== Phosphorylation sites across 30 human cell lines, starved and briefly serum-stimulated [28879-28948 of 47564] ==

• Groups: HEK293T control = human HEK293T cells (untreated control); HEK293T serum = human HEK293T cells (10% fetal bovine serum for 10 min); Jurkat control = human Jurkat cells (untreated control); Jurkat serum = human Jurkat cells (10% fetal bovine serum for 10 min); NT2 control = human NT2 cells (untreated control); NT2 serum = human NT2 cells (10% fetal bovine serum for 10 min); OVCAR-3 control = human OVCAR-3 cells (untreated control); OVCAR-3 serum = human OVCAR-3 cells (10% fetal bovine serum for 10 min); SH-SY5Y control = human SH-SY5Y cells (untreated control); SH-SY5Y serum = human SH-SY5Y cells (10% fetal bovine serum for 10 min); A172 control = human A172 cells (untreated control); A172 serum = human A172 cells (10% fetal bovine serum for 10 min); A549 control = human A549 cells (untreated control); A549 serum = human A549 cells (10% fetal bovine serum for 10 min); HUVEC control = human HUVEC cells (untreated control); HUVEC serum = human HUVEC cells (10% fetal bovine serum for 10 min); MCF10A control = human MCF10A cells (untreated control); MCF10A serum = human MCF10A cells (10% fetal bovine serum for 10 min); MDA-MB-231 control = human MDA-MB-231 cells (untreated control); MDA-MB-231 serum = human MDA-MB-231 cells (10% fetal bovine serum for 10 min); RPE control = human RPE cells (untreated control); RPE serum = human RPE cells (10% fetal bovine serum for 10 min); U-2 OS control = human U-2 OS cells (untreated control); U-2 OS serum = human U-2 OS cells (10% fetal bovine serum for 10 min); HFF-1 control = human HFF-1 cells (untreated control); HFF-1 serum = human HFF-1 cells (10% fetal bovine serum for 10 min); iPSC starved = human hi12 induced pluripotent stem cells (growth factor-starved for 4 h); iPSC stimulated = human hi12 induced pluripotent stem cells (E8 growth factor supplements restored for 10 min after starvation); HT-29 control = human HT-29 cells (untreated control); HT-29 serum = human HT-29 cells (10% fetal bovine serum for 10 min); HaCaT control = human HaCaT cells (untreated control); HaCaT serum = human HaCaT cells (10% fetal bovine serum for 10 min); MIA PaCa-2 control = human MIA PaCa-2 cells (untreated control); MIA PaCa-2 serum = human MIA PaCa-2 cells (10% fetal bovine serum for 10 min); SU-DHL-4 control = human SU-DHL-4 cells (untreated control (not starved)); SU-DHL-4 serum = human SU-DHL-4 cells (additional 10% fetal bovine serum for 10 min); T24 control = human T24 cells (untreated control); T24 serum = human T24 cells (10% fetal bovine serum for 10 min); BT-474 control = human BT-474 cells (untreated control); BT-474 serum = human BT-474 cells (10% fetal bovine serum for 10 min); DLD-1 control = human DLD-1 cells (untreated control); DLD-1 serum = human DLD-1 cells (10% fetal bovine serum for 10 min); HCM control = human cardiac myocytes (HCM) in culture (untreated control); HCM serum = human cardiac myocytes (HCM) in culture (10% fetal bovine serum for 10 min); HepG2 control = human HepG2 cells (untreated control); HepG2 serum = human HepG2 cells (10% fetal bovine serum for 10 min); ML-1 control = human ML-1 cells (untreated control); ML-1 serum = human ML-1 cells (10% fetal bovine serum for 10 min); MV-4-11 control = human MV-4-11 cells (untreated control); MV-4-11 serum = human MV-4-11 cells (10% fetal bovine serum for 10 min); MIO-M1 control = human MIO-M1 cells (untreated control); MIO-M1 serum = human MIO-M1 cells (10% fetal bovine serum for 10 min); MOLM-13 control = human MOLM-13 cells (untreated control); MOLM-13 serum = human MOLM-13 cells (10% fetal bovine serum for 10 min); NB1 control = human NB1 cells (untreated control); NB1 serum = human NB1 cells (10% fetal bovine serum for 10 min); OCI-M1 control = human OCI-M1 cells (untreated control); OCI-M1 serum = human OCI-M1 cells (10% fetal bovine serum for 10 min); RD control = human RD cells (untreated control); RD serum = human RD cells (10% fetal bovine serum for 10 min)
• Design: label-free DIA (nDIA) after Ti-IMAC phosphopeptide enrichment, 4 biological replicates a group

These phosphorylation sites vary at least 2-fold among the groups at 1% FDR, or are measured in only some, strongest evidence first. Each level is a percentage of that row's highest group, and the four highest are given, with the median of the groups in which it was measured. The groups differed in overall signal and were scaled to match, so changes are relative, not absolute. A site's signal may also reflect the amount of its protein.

{"gene_name": "ANKRD13A", "site": "S535", "protein_id": "Q8IZ07", "name": "Ankyrin repeat domain-containing protein 13A", "levels": "HFF-1 control (100), HFF-1 serum (<1)"}
{"gene_name": "TNS3", "site": "S170", "protein_id": "Q68CZ2", "name": "Tensin-3", "levels": "HepG2 control (100), HepG2 serum (62), MOLM-13 serum (48), SU-DHL-4 control (46), median of 10 (35)"}
{"gene_name": "FERMT2", "site": "S159", "protein_id": "Q96AC1", "name": "Fermitin family homolog 2", "levels": "iPSC stimulated (100), iPSC starved (44), HUVEC serum (39), RPE serum (27), median of 10 (13)"}
{"gene_name": "EPHB4", "site": "Y774", "protein_id": "P54760", "name": "Ephrin type-B receptor 4", "levels": "MCF10A control (100), MCF10A serum (100), BT-474 control (66), BT-474 serum (49), median of 12 (10)"}
{"gene_name": "PTPN21", "site": "T578", "protein_id": "Q16825", "name": "Tyrosine-protein phosphatase non-receptor type 21", "levels": "U-2 OS control (100), U-2 OS serum (72), NT2 control (55), OVCAR-3 control (53), median of 18 (23)"}
{"gene_name": "TRAPPC8", "site": "Y260", "protein_id": "Q9Y2L5", "name": "Trafficking protein particle complex subunit 8", "levels": "RPE serum (100), HaCaT serum (85), HepG2 serum (61), HepG2 control (35), median of 20 (12)"}
{"gene_name": "NACA", "site": "S257", "protein_id": "E9PAV3", "name": "Nascent polypeptide-associated complex subunit alpha, muscle-specific form", "levels": "RD serum (100), RD control (88), NB1 control (5), NB1 serum (<1)"}
{"gene_name": "ACVRL1", "site": "S155", "protein_id": "P37023", "name": "Activin receptor type-1-like", "levels": "HUVEC serum (100), HUVEC control (77), MV-4-11 serum (2), MV-4-11 control (2)"}
{"gene_name": "CCND1", "site": "S219", "protein_id": "P24385", "name": "G1/S-specific cyclin-D1", "levels": "HCM serum (100), RPE serum (53), HaCaT serum (42), T24 serum (35), median of 12 (7)"}
{"gene_name": "KIF24", "site": "S1133", "protein_id": "Q5T7B8", "name": "Kinesin-like protein KIF24", "levels": "A172 control (100), A172 serum (74), Jurkat serum (54), Jurkat control (42), median of 12 (14)"}
{"gene_name": "WDR33", "site": "S1210", "protein_id": "Q9C0J8", "name": "pre-mRNA 3' end processing protein WDR33", "levels": "SU-DHL-4 control (100), iPSC stimulated (85), iPSC starved (83), SU-DHL-4 serum (83), median of 60 (48)"}
{"gene_name": "CHAMP1", "site": "S282", "protein_id": "Q96JM3", "name": "Chromosome alignment-maintaining phosphoprotein 1", "levels": "SH-SY5Y serum (100), SH-SY5Y control (96), Jurkat serum (66), Jurkat control (60), median of 60 (20)"}
{"gene_name": "INPPL1", "site": "S909", "protein_id": "O15357", "name": "Phosphatidylinositol 3,4,5-trisphosphate 5-phosphatase 2", "levels": "BT-474 control (100), BT-474 serum (97), MDA-MB-231 control (88), MDA-MB-231 serum (37), median of 10 (11)"}
{"gene_name": "DNAJB6", "site": "S297", "protein_id": "O75190", "name": "DnaJ homolog subfamily B member 6", "levels": "MIA PaCa-2 serum (100), MIA PaCa-2 control (85), ML-1 control (40), MIO-M1 serum (22), median of 8 (21)"}
{"gene_name": "PABIR1", "site": "S143", "protein_id": "Q96E09", "name": "PPP2R1A-PPP2R2A-interacting phosphatase regulator 1", "levels": "HFF-1 control (100), HEK293T control (97), HFF-1 serum (92), NT2 control (88), median of 60 (49)"}
{"gene_name": "DLG1", "site": "S568", "protein_id": "Q12959", "name": "Disks large homolog 1", "levels": "HaCaT serum (100), HaCaT control (81), ML-1 control (51), DLD-1 control (33), median of 8 (32)"}
{"gene_name": "NSDHL", "site": "S106", "protein_id": "Q15738", "name": "Sterol-4-alpha-carboxylate 3-dehydrogenase, decarboxylating", "levels": "SU-DHL-4 control (100), OCI-M1 control (60), ML-1 control (54), SU-DHL-4 serum (53), median of 14 (32)"}
{"gene_name": "NHSL3", "site": "S527", "protein_id": "Q9P206", "name": "NHS-like protein 3", "levels": "HT-29 control (100), RPE control (50), A172 control (33), HT-29 serum (13), median of 6 (13)"}
{"gene_name": "CASKIN1", "site": "S724", "protein_id": "Q8WXD9", "name": "Caskin-1", "levels": "NB1 control (100), A172 control (26), BT-474 control (18), SH-SY5Y control (15), median of 12 (3)"}
{"gene_name": "TOPORS", "site": "S98", "protein_id": "Q9NS56", "name": "E3 ubiquitin-protein ligase Topors", "levels": "iPSC starved (100), iPSC stimulated (99), NT2 control (82), HUVEC serum (79), median of 60 (55)"}
{"gene_name": "VPS35L", "site": "S172", "protein_id": "Q7Z3J2", "name": "VPS35 endosomal protein-sorting factor-like", "levels": "MV-4-11 serum (100), MOLM-13 serum (36), OCI-M1 serum (33), MOLM-13 control (32), median of 10 (20)"}
{"gene_name": "BAIAP2", "site": "S384", "protein_id": "Q9UQB8", "name": "BAR/IMD domain-containing adapter protein 2", "levels": "U-2 OS serum (100), MIO-M1 serum (53), ML-1 serum (32), U-2 OS control (30), median of 22 (5)"}
{"gene_name": "CEP170", "site": "S862", "protein_id": "Q5SW79", "name": "Centrosomal protein of 170 kDa", "levels": "SH-SY5Y serum (100), SH-SY5Y control (79), A172 serum (70), A172 control (57), median of 8 (44)"}
{"gene_name": "KMT2D", "site": "S4871", "protein_id": "O14686", "name": "Histone-lysine N-methyltransferase 2D", "levels": "RPE control (100), RPE serum (96), HT-29 serum (93), iPSC starved (71), median of 22 (27)"}
{"gene_name": "POLR1E", "site": "S296", "protein_id": "Q9GZS1", "name": "DNA-directed RNA polymerase I subunit RPA49", "levels": "MOLM-13 serum (100), MOLM-13 control (49), OCI-M1 control (17), OCI-M1 serum (16), median of 18 (3)"}
{"gene_name": "USO1", "site": "S828", "protein_id": "O60763", "name": "General vesicular transport factor p115", "levels": "HFF-1 serum (100), HFF-1 control (64), HCM control (6), HT-29 control (4), median of 6 (4)"}
{"gene_name": "CDK12", "site": "T514", "protein_id": "Q9NYV4", "name": "Cyclin-dependent kinase 12", "levels": "MIA PaCa-2 control (100), SU-DHL-4 serum (73), HaCaT serum (50), SU-DHL-4 control (47), median of 18 (31)"}
{"gene_name": "STX10", "site": "T110", "protein_id": "O60499", "name": "Syntaxin-10", "levels": "NB1 serum (100), DLD-1 serum (72), DLD-1 control (55), HCM serum (55), median of 18 (23)"}
{"gene_name": "TACC2", "site": "S1635", "protein_id": "O95359", "name": "Transforming acidic coiled-coil-containing protein 2", "levels": "HaCaT control (100), HaCaT serum (60), OVCAR-3 control (3), OVCAR-3 serum (2)"}
{"gene_name": "PRUNE2", "site": "S682", "protein_id": "Q8WUY3", "name": "Protein prune homolog 2", "levels": "iPSC stimulated (100), NB1 control (80), NB1 serum (74), iPSC starved (50), median of 10 (35)"}
{"gene_name": "PARN", "site": "S619", "protein_id": "O95453", "name": "Poly(A)-specific ribonuclease PARN", "levels": "HepG2 control (100), A549 control (92), HepG2 serum (90), A549 serum (83), median of 60 (49)"}
{"gene_name": "DMAC2", "site": "S253", "protein_id": "Q9NW81", "name": "Distal membrane-arm assembly complex protein 2", "levels": "OVCAR-3 control (100), OVCAR-3 serum (96), NT2 control (27), MOLM-13 control (14), median of 14 (7)"}
{"gene_name": "HIVEP3", "site": "S1437", "protein_id": "Q5T1R4", "name": "Transcription factor HIVEP3", "levels": "RD control (100), ML-1 serum (58), ML-1 control (58), RD serum (54), median of 12 (14)"}
{"gene_name": "CASP8AP2", "site": "S658", "protein_id": "Q9UKL3", "name": "CASP8-associated protein 2", "levels": "iPSC stimulated (100), SH-SY5Y serum (77), MDA-MB-231 serum (62), HaCaT serum (53), median of 18 (37)"}
{"gene_name": "WWC3", "site": "Y181", "protein_id": "Q9ULE0", "name": "Protein WWC3", "levels": "BT-474 control (100), BT-474 serum (71), NT2 serum (5), MDA-MB-231 serum (4), median of 6 (4)"}
{"gene_name": "RIPK4", "site": "S353", "protein_id": "P57078", "name": "Receptor-interacting serine/threonine-protein kinase 4", "levels": "A549 serum (100), T24 serum (80), OVCAR-3 serum (79), OVCAR-3 control (59), median of 12 (21)"}
{"gene_name": "PRRC2A", "site": "S18", "protein_id": "P48634", "name": "Protein PRRC2A", "levels": "HEK293T control (100), HEK293T serum (91), MIA PaCa-2 control (48), MIA PaCa-2 serum (38), median of 20 (9)"}
{"gene_name": "EML4", "site": "S200 and/or T201", "protein_id": "Q9HC35", "name": "Echinoderm microtubule-associated protein-like 4", "levels": "HepG2 control (100), NB1 serum (76), HepG2 serum (72), HCM serum (43), median of 14 (20)"}
{"gene_name": "SYAP1", "site": "T248", "protein_id": "Q96A49", "name": "Synapse-associated protein 1", "levels": "BT-474 control (100), BT-474 serum (100), A549 control (100), ML-1 control (95), median of 60 (55)"}
{"gene_name": "FIP1L1", "site": "T221", "protein_id": "Q6UN15", "name": "Pre-mRNA 3'-end-processing factor FIP1", "levels": "U-2 OS serum (100), RPE serum (55), DLD-1 serum (40), OVCAR-3 serum (37), median of 14 (9)"}
{"gene_name": "PHLPP1", "site": "S131", "protein_id": "O60346", "name": "PH domain leucine-rich repeat-containing protein phosphatase 1", "levels": "DLD-1 control (100), MV-4-11 control (47), HepG2 serum (41), MIO-M1 serum (40), median of 12 (35)"}
{"gene_name": "RASAL3", "site": "S231", "protein_id": "Q86YV0", "name": "RAS protein activator like-3", "levels": "Jurkat serum (100), Jurkat control (64), SU-DHL-4 serum (55), MOLM-13 serum (48), median of 10 (42)"}
{"gene_name": "POP1", "site": "S730", "protein_id": "Q99575", "name": "Ribonucleases P/MRP protein subunit POP1", "levels": "MCF10A control (100), MCF10A serum (76), A549 control (74), A549 serum (73), median of 60 (43)"}
{"gene_name": "TUBB4B", "site": "T149", "protein_id": "P68371", "name": "Tubulin beta-4B chain", "levels": "MOLM-13 control (100), SU-DHL-4 serum (46), MOLM-13 serum (35), SU-DHL-4 control (9), median of 8 (8)"}
{"gene_name": "CLMN", "site": "Y912", "protein_id": "Q96JQ2", "name": "Calmin", "levels": "HepG2 serum (100), HUVEC serum (73), HUVEC control (63), HepG2 control (62), median of 12 (10)"}
{"gene_name": "CTNND2", "site": "S474", "protein_id": "Q9UQB3", "name": "Catenin delta-2", "levels": "BT-474 control (100), BT-474 serum (63), MIO-M1 serum (46), ML-1 serum (25), median of 16 (7)"}
{"gene_name": "DPP9", "site": "T6", "protein_id": "Q86TI2", "name": "Dipeptidyl peptidase 9", "levels": "A172 serum (100), MDA-MB-231 serum (92), A172 control (83), HCM serum (73), median of 52 (24)"}
{"gene_name": "TANC2", "site": "S169", "protein_id": "Q9HCD6", "name": "Protein TANC2", "levels": "A549 serum (100), MCF10A serum (96), A549 control (79), MCF10A control (75), median of 40 (28)"}
{"gene_name": "TNK2", "site": "S881", "protein_id": "Q07912", "name": "Activated CDC42 kinase 1", "levels": "A172 control (100), A172 serum (76), HUVEC serum (52), HUVEC control (43), median of 18 (21)"}
{"gene_name": "PLEC", "site": "Y3362", "protein_id": "Q15149", "name": "Plectin", "levels": "MV-4-11 serum (100), MV-4-11 control (80), MOLM-13 serum (30), MOLM-13 control (<1)"}
{"gene_name": "EPS8L2", "site": "S197", "protein_id": "Q9H6S3", "name": "Epidermal growth factor receptor kinase substrate 8-like protein 2", "levels": "HaCaT serum (100), ML-1 serum (62), MCF10A serum (46), MCF10A control (18), median of 14 (16)"}
{"gene_name": "FIRRM", "site": "S43", "protein_id": "Q9NSG2", "name": "FIGNL1-interacting regulator of recombination and mitosis", "levels": "NT2 serum (100), SH-SY5Y control (88), SH-SY5Y serum (83), NT2 control (81), median of 20 (33)"}
{"gene_name": "ZNF638", "site": "S885", "protein_id": "Q14966", "name": "Zinc finger protein 638", "levels": "U-2 OS serum (100), iPSC stimulated (85), A549 control (83), U-2 OS control (83), median of 50 (37)"}
{"gene_name": "RPS6KA6", "site": "T368", "protein_id": "Q9UK32", "name": "Ribosomal protein S6 kinase alpha-6", "levels": "NT2 control (100), NT2 serum (86), BT-474 serum (81), SH-SY5Y control (77), median of 14 (53)"}
{"gene_name": "LPIN1", "site": "T135", "protein_id": "Q14693", "name": "Phosphatidate phosphatase LPIN1", "levels": "HCM serum (100), HFF-1 serum (66), ML-1 serum (35), HCM control (17), median of 6 (17)"}
{"gene_name": "MAP3K21", "site": "S114", "protein_id": "Q5TCX8", "name": "Mitogen-activated protein kinase kinase kinase 21", "levels": "A549 control (100), OVCAR-3 control (95), A549 serum (70), MCF10A control (43), median of 16 (17)"}
{"gene_name": "EIF4G1", "site": "T1054", "protein_id": "Q04637", "name": "Eukaryotic translation initiation factor 4 gamma 1", "levels": "MIO-M1 control (100), MIO-M1 serum (78), RD control (42), ML-1 control (38), median of 14 (18)"}
{"gene_name": "NUP188", "site": "S54", "protein_id": "Q5SRE5", "name": "Nucleoporin NUP188", "levels": "MOLM-13 control (100), MOLM-13 serum (77), Jurkat serum (37), Jurkat control (37), median of 16 (8)"}
{"gene_name": "RIPK4", "site": "S434", "protein_id": "P57078", "name": "Receptor-interacting serine/threonine-protein kinase 4", "levels": "HepG2 control (100), T24 control (100), ML-1 serum (99), HepG2 serum (96), median of 16 (68)"}
{"gene_name": "DCBLD1", "site": "S657", "protein_id": "Q8N8Z6", "name": "Discoidin, CUB and LCCL domain-containing protein 1", "levels": "HUVEC serum (100), HUVEC control (83), DLD-1 serum (49), DLD-1 control (48), median of 12 (32)"}
{"gene_name": "RASL11B", "site": "S224", "protein_id": "Q9BPW5", "name": "Ras-like protein family member 11B", "levels": "iPSC starved (100), iPSC stimulated (91), NT2 control (37), NT2 serum (28), median of 12 (10)"}
{"gene_name": "SSRP1", "site": "S659", "protein_id": "Q08945", "name": "FACT complex subunit SSRP1", "levels": "T24 control (100), T24 serum (82), HaCaT serum (72), HaCaT control (44), median of 16 (12)"}
{"gene_name": "NHSL2", "site": "S423", "protein_id": "Q5HYW2", "name": "NHS-like protein 2", "levels": "ML-1 control (100), NB1 control (62), ML-1 serum (45), HCM control (31), median of 12 (20)"}
{"gene_name": "DDX39B", "site": "S38", "protein_id": "Q13838", "name": "Spliceosome RNA helicase DDX39B", "levels": "Jurkat control (100), Jurkat serum (66), SU-DHL-4 control (33), RD control (32), median of 32 (18)"}
{"gene_name": "RB1", "site": "S360", "protein_id": "P06400", "name": "Retinoblastoma-associated protein", "levels": "A172 serum (100), ML-1 serum (92), MOLM-13 serum (66), MOLM-13 control (64), median of 20 (30)"}
{"gene_name": "RAB7A", "site": "S101", "protein_id": "P51149", "name": "Ras-related protein Rab-7a", "levels": "A172 control (100), A172 serum (89), MV-4-11 serum (6), MV-4-11 control (5), median of 8 (5)"}
{"gene_name": "SRRM2", "site": "S2067 and/or T2069 and/or S2071", "protein_id": "Q9UQ35", "name": "Serine/arginine repetitive matrix protein 2", "levels": "HepG2 control (100), A172 control (94), NT2 control (88), ML-1 control (88), median of 60 (48)"}
{"gene_name": "BUD13", "site": "S271", "protein_id": "Q9BRD0", "name": "BUD13 homolog", "levels": "HT-29 control (100), SU-DHL-4 control (100), HepG2 control (98), Jurkat control (96), median of 60 (57)"}
{"gene_name": "GRIPAP1", "site": "S704", "protein_id": "Q4V328", "name": "GRIP1-associated protein 1", "levels": "MOLM-13 serum (100), MOLM-13 control (93), Jurkat serum (83), Jurkat control (64), median of 20 (48)"}
{"gene_name": "NCBP3", "site": "S73", "protein_id": "Q53F19", "name": "Nuclear cap-binding protein subunit 3", "levels": "SU-DHL-4 serum (100), MOLM-13 serum (85), MOLM-13 control (61), MV-4-11 serum (60), median of 32 (30)"}